Mycobacterium smegmatis whole-cell proteome after raising or lowering ribonuclease E (Rne) expression (rows 1–308 of 617)

Ribonuclease E (Rne) is an essential endoribonuclease that starts the decay of many bacterial mRNAs, so it is a major control point for how much of each protein a cell makes. Here, M. smegmatis mc²155 cells engineered to overexpress rne or to have its expression knocked down were compared with control cells. Rne binds the nucleoid-associated protein HupB in mycobacteria.

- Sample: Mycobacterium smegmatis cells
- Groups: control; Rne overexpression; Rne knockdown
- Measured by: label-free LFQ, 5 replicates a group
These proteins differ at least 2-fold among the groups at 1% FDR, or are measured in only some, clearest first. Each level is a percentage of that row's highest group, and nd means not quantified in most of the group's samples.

gene,name,organism,control,Rne overexpression,Rne knockdown
hutU,Urocanate hydratase,Mycolicibacterium smegmatis,5,<1,100
MSMEG_1392,"Alcohol dehydrogenase, class IV",Mycolicibacterium smegmatis,99,<1,100
MSMEG_5568,Clavaldehyde dehydrogenase,Mycolicibacterium smegmatis,5,<1,100
MSMEG_4561,"ABC Fe3+-siderophores transporter, periplasmic binding protein",Mycolicibacterium smegmatis,<1,100,<1
MSMEG_1547,Glycerol dehydratase large subunit,Mycolicibacterium smegmatis,24,1,100
MSMEG_1548,"Propanediol utilization: dehydratase, medium subunit",Mycolicibacterium smegmatis,27,1,100
MSMEG_4396,Isochorismatase hydrolase,Mycolicibacterium smegmatis,54,100,5
MSMEG_4560,Periplasmic binding protein,Mycolicibacterium smegmatis,<1,100,2
glnD,Bifunctional uridylyltransferase/uridylyl-removing enzyme,Mycolicibacterium smegmatis,1,<1,100
MSMEG_0944,"DNA binding domain, excisionase family protein",Mycolicibacterium smegmatis,25,100,4
MSMEG_4391,Acyl-CoA dehydrogenase-family protein,Mycolicibacterium smegmatis,40,100,3
MSMEG_6309,"ABC transporter, ATP-binding protein",Mycolicibacterium smegmatis,67,100,7
MSMEG_1546,Coenzyme B12-dependent glycerol dehydrogenase small subunit,Mycolicibacterium smegmatis,46,4,100
MSMEG_4336,DUF3145 domain-containing protein,Mycolicibacterium smegmatis,10,4,100
MSMEG_4985,Carbonic anhydrase,Mycolicibacterium smegmatis,58,100,10
MSMEG_2651,Alkanesulfonate monooxygenase family protein,Mycolicibacterium smegmatis,25,100,6
rne,Ribonuclease E,Mycolicibacterium smegmatis,13,100,9
metN,Methionine import ATP-binding protein MetN,Mycolicibacterium smegmatis,29,100,3
MSMEG_0779,Short-chain dehydrogenase/reductase SDR,Mycolicibacterium smegmatis,18,7,100
hypC,Hydrogenase assembly chaperone HypC/HupF,Mycolicibacterium smegmatis,100,84,5
mmsA,Methylmalonate-semialdehyde dehydrogenase,Mycolicibacterium smegmatis,58,10,100
argG,Argininosuccinate synthase,Mycolicibacterium smegmatis,36,13,100
MSMEG_0114,"Extracellular solute-binding protein, family protein 3",Mycolicibacterium smegmatis,47,100,4
MSMEG_5771,Uncharacterized protein,Mycolicibacterium smegmatis,52,100,7
MSMEG_3471,GTP cyclohydrolase,Mycolicibacterium smegmatis,8,4,100
MSMEG_2261,DUF1641 domain-containing protein,Mycolicibacterium smegmatis,62,100,10
MSMEG_2079,Alcohol dehydrogenase,Mycolicibacterium smegmatis,76,13,100
MSMEG_1543,Eptc-inducible aldehyde dehydrogenase,Mycolicibacterium smegmatis,39,12,100
MSMEG_0919,HBHA-like protein,Mycolicibacterium smegmatis,15,12,100
MSMEG_6750,EvbL,Mycolicibacterium smegmatis,48,100,5
MSMEG_1090,Amidase,Mycolicibacterium smegmatis,23,8,100
hypD,Hydrogenase expression/formation protein HypD,Mycolicibacterium smegmatis,100,71,10
MSMEG_5720,Putative 3-hydroxyacyl-CoA dehydrogenase,Mycolicibacterium smegmatis,22,15,100
ahcY,Adenosylhomocysteinase,Mycolicibacterium smegmatis,30,15,100
MSMEG_1296,Uricase,Mycolicibacterium smegmatis,4,nd,100
hypE,Hydrogenase expression/formation protein HypE,Mycolicibacterium smegmatis,100,68,9
MSMEG_2267,Tetratricopeptide repeat domain protein,Mycolicibacterium smegmatis,67,100,9
katG2,Catalase-peroxidase 2,Mycolicibacterium smegmatis,64,15,100
MSMEG_3451,Short-chain dehydrogenase/reductase,Mycolicibacterium smegmatis,12,11,100
MSMEG_5117,Proline dehydrogenase,Mycolicibacterium smegmatis,26,6,100
MSMEG_6307,Glutamine-binding periplasmic protein/glutamine transport system permease protein,Mycolicibacterium smegmatis,74,100,6
MSMEG_2536,3-oxoacyl-[acyl-carrier-protein] reductase,Mycolicibacterium smegmatis,29,13,100
MSMEG_5721,Acetyl-CoA acetyltransferase,Mycolicibacterium smegmatis,28,17,100
efp,Elongation factor P,Mycolicibacterium smegmatis,26,12,100
ispG,4-hydroxy-3-methylbut-2-en-1-yl diphosphate synthase (flavodoxin),Mycolicibacterium smegmatis,34,18,100
MSMEG_1681,Endoribonuclease L-PSP superfamily protein,Mycolicibacterium smegmatis,55,100,13
MSMEG_6242,"Alcohol dehydrogenase, iron-containing",Mycolicibacterium smegmatis,100,18,43
MSMEG_4700,"ABC-transporter protein, ATP binding component",Mycolicibacterium smegmatis,44,21,100
MSMEG_2121,Multiphosphoryl transfer protein (MTP),Mycolicibacterium smegmatis,100,12,44
MSMEG_5999,Short chain dehydrogenase,Mycolicibacterium smegmatis,27,18,100
MSMEG_1021,Glyoxalase/bleomycin resistance protein/dioxygenase,Mycolicibacterium smegmatis,45,100,10
cysH,Adenosine 5'-phosphosulfate reductase,Mycolicibacterium smegmatis,79,100,13
MSMEG_4165,[NAD+] benzaldehyde dehydrogenase,Mycolicibacterium smegmatis,62,12,100
MSMEG_3004,Deazaflavin-dependent nitroreductase family protein,Mycolicibacterium smegmatis,55,100,17
hpf,Ribosome hibernation promoting factor,Mycolicibacterium smegmatis,63,19,100
MSMEG_3795,Recombinase RecA,Mycolicibacterium smegmatis,56,100,19
sucC,Succinate--CoA ligase [ADP-forming] subunit beta,Mycolicibacterium smegmatis,46,26,100
MSMEG_1180,N-carbamoyl-L-amino acid hydrolase,Mycolicibacterium smegmatis,11,nd,100
recA,Protein RecA,Mycolicibacterium smegmatis,23,26,100
gcvH,Glycine cleavage system H protein,Mycolicibacterium smegmatis,87,100,19
cysA,Sulfate/thiosulfate import ATP-binding protein CysA,Mycolicibacterium smegmatis,67,100,21
MSMEG_1265,Uncharacterized protein,Mycolicibacterium smegmatis,82,100,20
MSMEG_4737,Polysaccharide pyruvyl transferase domain-containing protein,Mycolicibacterium smegmatis,nd,11,100
MSMEG_0987,Transmembrane protein,Mycolicibacterium smegmatis,15,6,100
MSMEG_3636,Ferric iron-binding periplasmic protein of ABC transporter,Mycolicibacterium smegmatis,5,100,nd
MSMEG_6752,Glucanase,Mycolicibacterium smegmatis,35,100,10
MSMEG_2426,Nitrogen regulatory protein P-II,Mycolicibacterium smegmatis,23,16,100
MSMEG_5420,Tat-translocated enzyme,Mycolicibacterium smegmatis,82,18,100
sucD,Succinate--CoA ligase,Mycolicibacterium smegmatis,46,24,100
MSMEG_4367,Formamidase,Mycolicibacterium smegmatis,100,17,89
MSMEG_5774,tRNA-dihydrouridine synthase,Mycolicibacterium smegmatis,54,100,19
MSMEG_1513,Luciferase-like domain-containing protein,Mycolicibacterium smegmatis,39,18,100
hutI,Imidazolonepropionase,Mycolicibacterium smegmatis,36,16,100
MSMEG_1451,Arylsulfatase,Mycolicibacterium smegmatis,73,100,18
leuC,3-isopropylmalate dehydratase large subunit,Mycolicibacterium smegmatis,42,24,100
esxB,ESAT-6-like protein EsxB,Mycolicibacterium smegmatis,100,86,16
MSMEG_4115,3-hydroxybutyryl-CoA dehydrogenase,Mycolicibacterium smegmatis,56,14,100
MSMEG_3620,Luciferase-like domain-containing protein,Mycolicibacterium smegmatis,46,24,100
MSMEG_1191,DUF5652 domain-containing protein,Mycolicibacterium smegmatis,27,100,7
MSMEG_0194,"Serine esterase, cutinase family protein",Mycolicibacterium smegmatis,19,100,29
MSMEG_5454,"Choloylglycine hydrolase, putative",Mycolicibacterium smegmatis,94,100,17
MSMEG_0551,"ABC nitrate/sulfonate/bicarbonate transporter, ATPase subunit",Mycolicibacterium smegmatis,70,100,19
fabD,Malonyl CoA-acyl carrier protein transacylase,Mycolicibacterium smegmatis,66,100,23
MSMEG_0050,Cell wall synthesis protein Wag31,Mycolicibacterium smegmatis,97,100,22
MSMEG_1662,Taurine-pyruvate aminotransferase,Mycolicibacterium smegmatis,49,26,100
dhaK,"Dihydroxyacetone kinase, DhaK subunit",Mycolicibacterium smegmatis,100,22,59
pruA,1-pyrroline-5-carboxylate dehydrogenase,Mycolicibacterium smegmatis,38,22,100
MSMEG_1017,Glutaredoxin,Mycolicibacterium smegmatis,100,94,14
MSMEG_1680,Fimbrial assembly protein FimA,Mycolicibacterium smegmatis,69,100,26
MSMEG_4650,Putative oxidoreductase YisS,Mycolicibacterium smegmatis,100,11,95
eis,N-acetyltransferase Eis,Mycolicibacterium smegmatis,25,100,22
MSMEG_1637,Histidine kinase,Mycolicibacterium smegmatis,24,100,12
MSMEG_2450,Adenosylmethionine--8-amino-7-oxononanoate transaminase,Mycolicibacterium smegmatis,58,27,100
MSMEG_0095,Putative S-adenosyl-L-methionine-dependent methyltransferase MSMEG_0095/MSMEI_0092,Mycolicibacterium smegmatis,93,100,26
MSMEG_0890,HD domain protein,Mycolicibacterium smegmatis,69,14,100
MSMEG_0819,N-carbamoyl-L-amino acid amidohydrolase,Mycolicibacterium smegmatis,18,23,100
mce,Methylmalonyl-CoA epimerase,Mycolicibacterium smegmatis,63,100,25
MSMEG_2650,Acyl-CoA dehydrogenase,Mycolicibacterium smegmatis,12,100,nd
panB,3-methyl-2-oxobutanoate hydroxymethyltransferase,Mycolicibacterium smegmatis,18,100,51
MSMEG_0035,FHA domain protein,Mycolicibacterium smegmatis,37,29,100
MSMEG_1762,Piperideine-6-carboxylic acid dehydrogenase,Mycolicibacterium smegmatis,28,27,100
MSMEG_6008,Acetyl-CoA acetyltransferase,Mycolicibacterium smegmatis,50,23,100
MSMEG_4116,3-hydroxybutyryl-CoA dehydrogenase,Mycolicibacterium smegmatis,53,17,100
MSMEG_5258,Steroid delta-isomerase,Mycolicibacterium smegmatis,67,100,21
MSMEG_3733,Glutathione peroxidase,Mycolicibacterium smegmatis,91,100,29
MSMEG_6875,Endoribonuclease L-PSP family protein,Mycolicibacterium smegmatis,32,17,100
MSMEG_1661,D-alanyl-D-alanine carboxypeptidase,Mycolicibacterium smegmatis,76,100,23
MSMEG_2010,Stress responsive A/B Barrel Domain superfamily protein,Mycolicibacterium smegmatis,84,100,20
MSMEG_5277,Probable enoyl-CoA hydratase,Mycolicibacterium smegmatis,48,23,100
MSMEG_0842,Uncharacterized protein,Mycolicibacterium smegmatis,47,100,17
MSMEG_5404,Propionate--CoA ligase,Mycolicibacterium smegmatis,43,23,100
rho,Transcription termination factor Rho,Mycolicibacterium smegmatis,30,40,100
cydD,"ABC transporter, CydDC cysteine exporter (CydDC-E) family protein, permease/ATP-binding protein CydD",Mycolicibacterium smegmatis,62,100,17
MSMEG_5275,Permease of the major facilitator superfamily protein,Mycolicibacterium smegmatis,33,14,100
MSMEG_6241,"ATPase associated with various cellular activities, AAA-5",Mycolicibacterium smegmatis,100,16,nd
MSMEG_5276,Enoyl-CoA hydratase,Mycolicibacterium smegmatis,46,27,100
MSMEG_3297,"Transcriptional regulator, CadC",Mycolicibacterium smegmatis,25,100,17
glnA,Glutamine synthetase,Mycolicibacterium smegmatis,43,32,100
MSMEG_0550,Sulfonate binding protein,Mycolicibacterium smegmatis,86,100,26
MSMEG_4306,Uncharacterized protein,Mycolicibacterium smegmatis,47,28,100
MSMEG_2752,RNA polymerase sigma factor,Mycobacterium smegmatis,17,11,100
MSMEG_1574,Glutamate decarboxylase,Mycolicibacterium smegmatis,88,32,100
MSMEG_0572,Sulfur reduction protein DsrE,Mycolicibacterium smegmatis,3,nd,100
MSMEG_5325,Uncharacterized protein,Mycolicibacterium smegmatis,80,100,19
MSMEG_5244,Two component transcriptional regulatory protein devr,Mycolicibacterium smegmatis,65,100,32
fadE5,Broad-specificity linear acyl-CoA dehydrogenase FadE5,Mycolicibacterium smegmatis,27,26,100
rhaD,Rhamnulose-1-phosphate aldolase/alcohol dehydrogenase,Mycolicibacterium smegmatis,19,32,100
MSMEG_0394,Uncharacterized protein,Mycolicibacterium smegmatis,68,100,22
MSMEG_0897,Four-carbon acid sugar kinase family protein,Mycolicibacterium smegmatis,35,31,100
MSMEG_6031,Putative short-chain type dehydrogenase/reductase MSMEG_6031/MSMEI_5872,Mycolicibacterium smegmatis,32,100,18
dnaK,Chaperone protein DnaK,Mycolicibacterium smegmatis,33,35,100
MSMEG_3962,Lactate 2-monooxygenase,Mycolicibacterium smegmatis,26,100,27
MSMEG_1028,Geranylgeranyl reductase,Mycolicibacterium smegmatis,34,40,100
hybC,"Hydrogenase-2, large subunit",Mycolicibacterium smegmatis,100,82,25
katG1,Catalase-peroxidase 1,Mycolicibacterium smegmatis,88,32,100
MSMEG_4188,Short chain dehydrogenase,Mycolicibacterium smegmatis,71,100,28
MSMEG_1216,ABC-type transport system periplasmic substrate-binding protein,Mycolicibacterium smegmatis,22,nd,100
MSMEG_2535,Dehydrogenase/reductase SDR family protein member 10,Mycolicibacterium smegmatis,36,20,100
MSMEG_0093,Putative S-adenosyl-L-methionine-dependent methyltransferase MSMEG_0093,Mycolicibacterium smegmatis,47,100,15
MSMEG_2122,"Dihydroxyacetone kinase, L subunit",Mycolicibacterium smegmatis,100,20,42
MSMEG_2708,Uncharacterized protein,Mycolicibacterium smegmatis,100,42,23
MSMEG_5690,Cyclase/dehydrase,Mycolicibacterium smegmatis,69,100,25
MSMEG_0537,DUF5313 domain-containing protein,Mycolicibacterium smegmatis,25,12,100
MSMEG_4740,Glycosyltransferase family protein 28,Mycolicibacterium smegmatis,nd,18,100
MSMEG_5338,"Regulatory protein, MarR",Mycolicibacterium smegmatis,33,100,23
MSMEG_5221,GCN5-related N-acetyltransferase,Mycolicibacterium smegmatis,21,44,100
MSMEG_1679,Peptidase M20 domain-containing protein 2,Mycolicibacterium smegmatis,87,100,31
MSMEG_0531,Putative acyl-CoA dehydrogenase,Mycolicibacterium smegmatis,100,34,86
MSMEG_2850,Mycobacterial family protein 11 protein,Mycolicibacterium smegmatis,63,100,25
MSMEG_1340,UPF0336 protein MSMEG_1340,Mycolicibacterium smegmatis,67,33,100
MSMEG_5479,Type I antifreeze protein,Mycolicibacterium smegmatis,58,100,25
MSMEG_1051,Immunogenic protein MPB64/MPT64,Mycolicibacterium smegmatis,66,100,33
aceE,Pyruvate dehydrogenase E1 component,Mycolicibacterium smegmatis,42,36,100
MSMEG_2983,Secreted protein,Mycolicibacterium smegmatis,42,100,21
MSMEG_2763,dUTPase,Mycolicibacterium smegmatis,67,100,24
hybA,"Hydrogenase-2, small subunit",Mycolicibacterium smegmatis,64,100,23
sodA,Superoxide dismutase [Mn],Mycolicibacterium smegmatis,61,25,100
MSMEG_6779,Mycothiol-dependent maleylpyruvate isomerase metal-binding domain-containing protein,Mycolicibacterium smegmatis,42,24,100
MSMEG_1884,Uncharacterized protein,Mycolicibacterium smegmatis,97,100,28
MSMEG_0782,Aminotransferase class-III,Mycolicibacterium smegmatis,38,35,100
MSMEG_4382,Dehydrogenase/reductase SDR family protein member 10,Mycolicibacterium smegmatis,27,22,100
MSMEG_5770,Uncharacterized protein,Mycolicibacterium smegmatis,56,100,29
kgd,Multifunctional 2-oxoglutarate metabolism enzyme,Mycolicibacterium smegmatis,54,38,100
sepF,Cell division protein SepF,Mycolicibacterium smegmatis,100,94,35
MSMEG_1682,Flavin-containing monooxygenase FMO,Mycolicibacterium smegmatis,58,100,28
galK,Galactokinase,Mycolicibacterium smegmatis,24,100,34
MSMEG_0067,CobQ/CobB/MinD/ParA nucleotide binding domain-containing protein,Mycolicibacterium smegmatis,38,40,100
MSMEG_4533,Sulfate-binding protein,Mycolicibacterium smegmatis,100,96,38
MSMEG_5452,DUF5642 domain-containing protein,Mycolicibacterium smegmatis,72,100,29
glfT2,Galactofuranosyltransferase GlfT2,Mycolicibacterium smegmatis,43,39,100
MSMEG_6459,Ferredoxin-dependent glutamate synthase 1,Mycolicibacterium smegmatis,56,39,100
MSMEG_6486,"Oxidoreductase, FAD/FMN-binding",Mycolicibacterium smegmatis,73,24,100
ispD,2-C-methyl-D-erythritol 4-phosphate cytidylyltransferase,Mycolicibacterium smegmatis,63,100,31
MSMEG_4492,Amidase,Mycolicibacterium smegmatis,61,24,100
MSMEG_6399,Antigen 85-C,Mycolicibacterium smegmatis,84,100,31
atpG,ATP synthase gamma chain,Mycolicibacterium smegmatis,63,39,100
MSMEG_3515,3-alpha-(Or 20-beta)-hydroxysteroid dehydrogenase,Mycolicibacterium smegmatis,73,100,31
MSMEG_5375,GntR-family protein transcriptional regulator,Mycolicibacterium smegmatis,28,29,100
rv1174c,Rv1174c,Mycolicibacterium smegmatis,31,100,93
MSMEG_6059,IrpA,Mycolicibacterium smegmatis,96,100,29
hutF,Formiminoglutamate deiminase,Mycolicibacterium smegmatis,22,nd,100
xypA,Xylitol-binding protein,Mycolicibacterium smegmatis,57,26,100
nusB,Transcription antitermination protein NusB,Mycolicibacterium smegmatis,51,37,100
hypB,Hydrogenase accessory protein HypB,Mycolicibacterium smegmatis,94,100,32
atpF,ATP synthase subunit b,Mycolicibacterium smegmatis,45,32,100
MSMEG_5685,DNA-binding protein,Mycolicibacterium smegmatis,64,100,29
MSMEG_0091,Putative transcriptional regulator,Mycolicibacterium smegmatis,40,100,26
MSMEG_6601,Protein kinase,Mycolicibacterium smegmatis,52,100,15
MSMEG_2690,DNA translocase FtsK,Mycolicibacterium smegmatis,63,30,100
MSMEG_5790,Uncharacterized protein MSMEG_5790/MSMEI_5637,Mycolicibacterium smegmatis,100,63,39
MSMEG_2381,Peptidase S9 prolyl oligopeptidase catalytic domain-containing protein,Mycolicibacterium smegmatis,71,100,38
MSMEG_6783,Integral membrane protein,Mycolicibacterium smegmatis,39,100,37
MSMEG_0219,RNA polymerase sigma factor,Mycolicibacterium smegmatis,47,100,26
MSMEG_2070,Acyl-CoA dehydrogenase family protein,Mycolicibacterium smegmatis,100,35,88
MSMEG_2630,DHH family protein,Mycolicibacterium smegmatis,69,100,35
MSMEG_2456,"5,10-methylenetetrahydromethanopterin reductase",Mycolicibacterium smegmatis,77,100,30
mhpF,Acetaldehyde dehydrogenase 2,Mycolicibacterium smegmatis,57,35,100
MSMEG_2196,Sensory box/response regulator,Mycolicibacterium smegmatis,29,45,100
MSMEG_6243,Response regulator receiver domain protein,Mycolicibacterium smegmatis,74,100,34
MSMEG_5257,"Channel protein, hemolysin III family protein",Mycolicibacterium smegmatis,31,24,100
metE,5-methyltetrahydropteroyltriglutamate--homocysteine methyltransferase,Mycolicibacterium smegmatis,36,100,43
MSMEG_4832,Acyl-CoA dehydrogenase,Mycolicibacterium smegmatis,65,34,100
atpA,ATP synthase subunit alpha,Mycolicibacterium smegmatis,66,43,100
bphI-2,4-hydroxy-2-oxovalerate aldolase 2,Mycolicibacterium smegmatis,67,38,100
MSMEG_3540,Uncharacterized protein,Mycolicibacterium smegmatis,100,48,35
MSMEG_2727,Glutamate binding protein,Mycolicibacterium smegmatis,82,40,100
MSMEG_4739,Methyltransferase,Mycolicibacterium smegmatis,44,32,100
MSMEG_4381,Amidase,Mycolicibacterium smegmatis,51,37,100
MSMEG_3465,Acyl-CoA synthase,Mycolicibacterium smegmatis,75,41,100
clpC1,ATP-dependent Clp protease ATP-binding subunit ClpC1,Mycolicibacterium smegmatis,48,45,100
MSMEG_3811,"Universal stress protein family protein, putative",Mycolicibacterium smegmatis,71,100,35
MSMEG_0116,Taurine import ATP-binding protein TauB,Mycolicibacterium smegmatis,31,100,nd
MSMEG_6458,"Glutamate synthase, small subunit",Mycolicibacterium smegmatis,56,40,100
MSMEG_6941,R3H domain-containing protein,Mycolicibacterium smegmatis,60,35,100
MSMEG_0238,O-acetylhomoserine/O-acetylserine sulfhydrylase,Mycolicibacterium smegmatis,95,100,31
MSMEG_2582,Uncharacterized protein,Mycolicibacterium smegmatis,29,53,100
MSMEG_5225,Lipid droplet-associated protein,Mycolicibacterium smegmatis,100,83,37
MSMEG_3494,Putative secreted protein,Mycolicibacterium smegmatis,27,100,65
MSMEG_0435,Allophanate hydrolase subunit 2,Mycolicibacterium smegmatis,58,36,100
tag,DNA-3-methyladenine glycosylase I,Mycolicibacterium smegmatis,21,73,100
MSMEG_0938,DUF3109 family protein,Mycolicibacterium smegmatis,57,36,100
whiB2,Transcriptional regulator WhiB2,Mycolicibacterium smegmatis,67,100,25
MSMEG_6511,Acyl-CoA dehydrogenase domain protein,Mycolicibacterium smegmatis,52,44,100
MSMEG_6280,Nucleoid-associated protein MSMEG_6280,Mycolicibacterium smegmatis,100,89,41
MSMEG_3618,Alanine and proline-rich secreted protein apa,Mycolicibacterium smegmatis,71,100,33
purT,Formate-dependent phosphoribosylglycinamide formyltransferase,Mycolicibacterium smegmatis,66,100,34
mftD,Pre-mycofactocin synthase,Mycolicibacterium smegmatis,92,43,100
MSMEG_5520,Luciferase-like domain-containing protein,Mycolicibacterium smegmatis,100,96,39
cysM,Cysteine synthase B,Mycolicibacterium smegmatis,60,39,100
MSMEG_5124,"2,4-dienoyl-coA reductase",Mycolicibacterium smegmatis,44,35,100
MSMEG_0939,Ppx/GppA phosphatase family protein,Mycolicibacterium smegmatis,54,37,100
MSMEG_1517,"Spfh domain/band 7 family protein, putative",Mycolicibacterium smegmatis,53,41,100
MSMEG_0640,Oligopeptide transport ATP-binding protein OppD,Mycolicibacterium smegmatis,70,100,34
MSMEG_2652,Iron repressor protein,Mycolicibacterium smegmatis,78,100,33
MSMEG_2130,Putative acyl-CoA dehydrogenase,Mycolicibacterium smegmatis,100,24,61
MSMEG_6235,Thiopurine S-methyltransferase (Tpmt) superfamily protein,Mycolicibacterium smegmatis,100,68,36
MSMEG_1215,"Serine/threonine-protein kinase PknE, putative",Mycolicibacterium smegmatis,39,100,26
MSMEG_3141,Conserved domain protein,Mycolicibacterium smegmatis,38,100,14
eccA1,ESX-1 secretion system protein EccA1,Mycolicibacterium smegmatis,64,42,100
hypF,Carbamoyltransferase,Mycolicibacterium smegmatis,56,100,30
MSMEG_5316,"Glutamine ABC transporter, ATP-binding protein",Mycolicibacterium smegmatis,100,95,32
fbpB,Diacylglycerol acyltransferase/mycolyltransferase Ag85B,Mycolicibacterium smegmatis,42,100,25
MSMEG_4014,N-carbamoyl-L-amino acid amidohydrolase,Mycolicibacterium smegmatis,nd,20,100
lexA,LexA repressor,Mycolicibacterium smegmatis,100,92,41
MSMEG_0877,Dihydrodipicolinate synthase,Mycolicibacterium smegmatis,72,37,100
thpA,D-threitol-binding protein,Mycolicibacterium smegmatis,66,37,100
MSMEG_3493,Putative secreted protein,Mycolicibacterium smegmatis,47,100,35
rocD,Ornithine--oxo-acid transaminase,Mycolicibacterium smegmatis,26,29,100
MSMEG_5923,Acetyl-CoA acetyltransferase,Mycolicibacterium smegmatis,67,31,100
MSMEG_4305,Phosphoglycerate mutase,Mycolicibacterium smegmatis,41,32,100
MSMEG_2394,Putative cystathionine gamma-synthase,Mycolicibacterium smegmatis,58,37,100
MSMEG_5671,YbaK/prolyl-tRNA synthetase associated region,Mycolicibacterium smegmatis,73,100,32
MSMEG_5638,Metallo-beta-lactamase family protein,Mycolicibacterium smegmatis,55,42,100
sdhA,Succinate dehydrogenase flavoprotein subunit,Mycolicibacterium smegmatis,56,45,100
MSMEG_3435,ParD-like antitoxin of type II toxin-antitoxin system,Mycolicibacterium smegmatis,96,100,38
MSMEG_2092,D-aminopeptidase,Mycolicibacterium smegmatis,53,100,42
MSMEG_1305,TetR family protein regulatory protein,Mycolicibacterium smegmatis,38,100,39
MSMEG_6730,Putative oxidoreductase YdbC,Mycolicibacterium smegmatis,100,44,36
etfB,"Electron transfer flavoprotein, beta subunit",Mycolicibacterium smegmatis,65,42,100
MSMEG_5283,"Hydrolase, CocE/NonD family protein",Mycolicibacterium smegmatis,33,39,100
MSMEG_5053,Short chain alcohol dehydrogenase,Mycolicibacterium smegmatis,68,100,41
MSMEG_0131,"AMP-binding enzyme, putative",Mycolicibacterium smegmatis,100,96,40
MSMEG_5739,Putative long-chain fatty-acid--CoA ligase,Mycolicibacterium smegmatis,nd,20,100
MSMEG_6454,Luciferase-like domain-containing protein,Mycolicibacterium smegmatis,74,39,100
hutH,Histidine ammonia-lyase,Mycolicibacterium smegmatis,51,30,100
MSMEG_4934,ATP:cob(I)alamin adenosyltransferase,Mycolicibacterium smegmatis,77,100,35
MSMEG_5767,ER-bound oxygenase mpaB/mpaB'/Rubber oxygenase catalytic domain-containing protein,Mycolicibacterium smegmatis,nd,24,100
MSMEG_6673,6-aminohexanoate-cyclic-dimer hydrolase,Mycolicibacterium smegmatis,100,67,30
MSMEG_5871,HIT family protein,Mycolicibacterium smegmatis,97,100,45
MSMEG_0269,3-oxoacyl-[acyl-carrier-protein] reductase,Mycolicibacterium smegmatis,66,40,100
MSMEG_4085,Nitrilotriacetate monooxygenase component A,Mycolicibacterium smegmatis,30,100,15
MSMEG_4256,NLP/P60 family protein,Mycolicibacterium smegmatis,68,100,39
MSMEG_2658,Beta-lactamase,Mycolicibacterium smegmatis,57,100,42
aspS,Aspartate--tRNA(Asp/Asn) ligase,Mycolicibacterium smegmatis,73,100,46
MSMEG_2111,Secreted chorismate mutase,Mycolicibacterium smegmatis,66,100,34
MSMEG_2606,ArsR-family protein transcriptional regulator,Mycolicibacterium smegmatis,53,100,29
MSMEG_3308,"Universal stress protein family protein, putative",Mycolicibacterium smegmatis,80,100,35
MSMEG_6822,Beta-lactamase,Mycolicibacterium smegmatis,46,100,41
MSMEG_2458,SsuA/THI5-like domain-containing protein,Mycolicibacterium smegmatis,100,70,31
atpFH,ATP synthase subunit b-delta,Mycolicibacterium smegmatis,53,42,100
MSMEG_5081,DUF3117 domain-containing protein,Mycolicibacterium smegmatis,100,91,42
MSMEG_4633,"Peptidase S9, prolyl oligopeptidase",Mycolicibacterium smegmatis,100,92,46
MSMEG_4295,"Hydrolase, alpha/beta fold family protein",Mycolicibacterium smegmatis,52,100,43
MSMEG_5707,Cupin domain protein,Mycolicibacterium smegmatis,80,100,40
MSMEG_4328,3-oxoacyl-[acyl-carrier-protein] synthase 2,Mycolicibacterium smegmatis,80,100,46
nrdE2/nrdE1,Ribonucleoside-diphosphate reductase subunit alpha 2,Mycolicibacterium smegmatis,100,45,58
frc,Formyl-CoA:oxalate CoA-transferase,Mycolicibacterium smegmatis,100,44,95
relA,GTP pyrophosphokinase,Mycolicibacterium smegmatis,49,47,100
MSMEG_1764,L-lysine-epsilon aminotransferase,Mycolicibacterium smegmatis,40,46,100
MSMEG_4494,Cytidine deaminase,Mycolicibacterium smegmatis,70,100,22
mtf2,Fatty-acid O-methyltransferase,Mycolicibacterium smegmatis,44,58,100
MSMEG_4976,Isochorismatase hydrolase,Mycolicibacterium smegmatis,100,93,44
MSMEG_5184,"Alpha-methylacyl-CoA racemase, putative",Mycolicibacterium smegmatis,73,100,44
MSMEG_4538,Cysteine desulfurase,Mycolicibacterium smegmatis,63,100,34
MSMEG_2800,NADPH-dependent fmn reductase,Mycolicibacterium smegmatis,100,99,41
MSMEG_0614,Putative S-adenosyl-L-methionine-dependent methyltransferase MSMEG_0614/MSMEI_0598,Mycolicibacterium smegmatis,100,55,33
MSMEG_0698,Isoniazid inductible protein IniC,Mycolicibacterium smegmatis,42,50,100
MSMEG_0239,O-acetylhomoserine/O-acetylserine sulfhydrylase,Mycolicibacterium smegmatis,100,96,46
MSMEG_4502,Ribosomal RNA small subunit methyltransferase E,Mycolicibacterium smegmatis,51,36,100
MSMEG_6163,Rv3651-like N-terminal domain-containing protein,Mycolicibacterium smegmatis,59,43,100
mbtM,Medium/long-chain-fatty-acid--[acyl-carrier-protein] ligase MbtM,Mycolicibacterium smegmatis,100,37,39
MSMEG_6173,Morphological differentiation-associated protein,Mycolicibacterium smegmatis,51,41,100
MSMEG_5055,NAD-dependent malic enzyme,Mycolicibacterium smegmatis,100,79,48
MSMEG_0918,"Transcriptional regulator, XRE family protein",Mycolicibacterium smegmatis,42,100,33
purH,Bifunctional purine biosynthesis protein PurH,Mycolicibacterium smegmatis,100,58,49
atpD,ATP synthase subunit beta,Mycolicibacterium smegmatis,74,47,100
thiG,Thiazole synthase,Mycolicibacterium smegmatis,90,45,100
ino1,Inositol-3-phosphate synthase,Mycolicibacterium smegmatis,100,50,72

Rne itself is highest in the overexpression cells and lowest in the knockdown cells, although the knockdown lowers it only modestly relative to control. Knockdown cells show the highest levels of the neighbouring MSMEG_1546–1548 glycerol/propanediol dehydratase genes and of urocanate hydratase (hutU), consistent with whole operons shifting together. Overexpression cells are highest in the MSMEG_4560/4561 siderophore-binding transport components. Because Rne acts broadly on mRNA stability, many of these shifts are likely indirect rather than direct targets.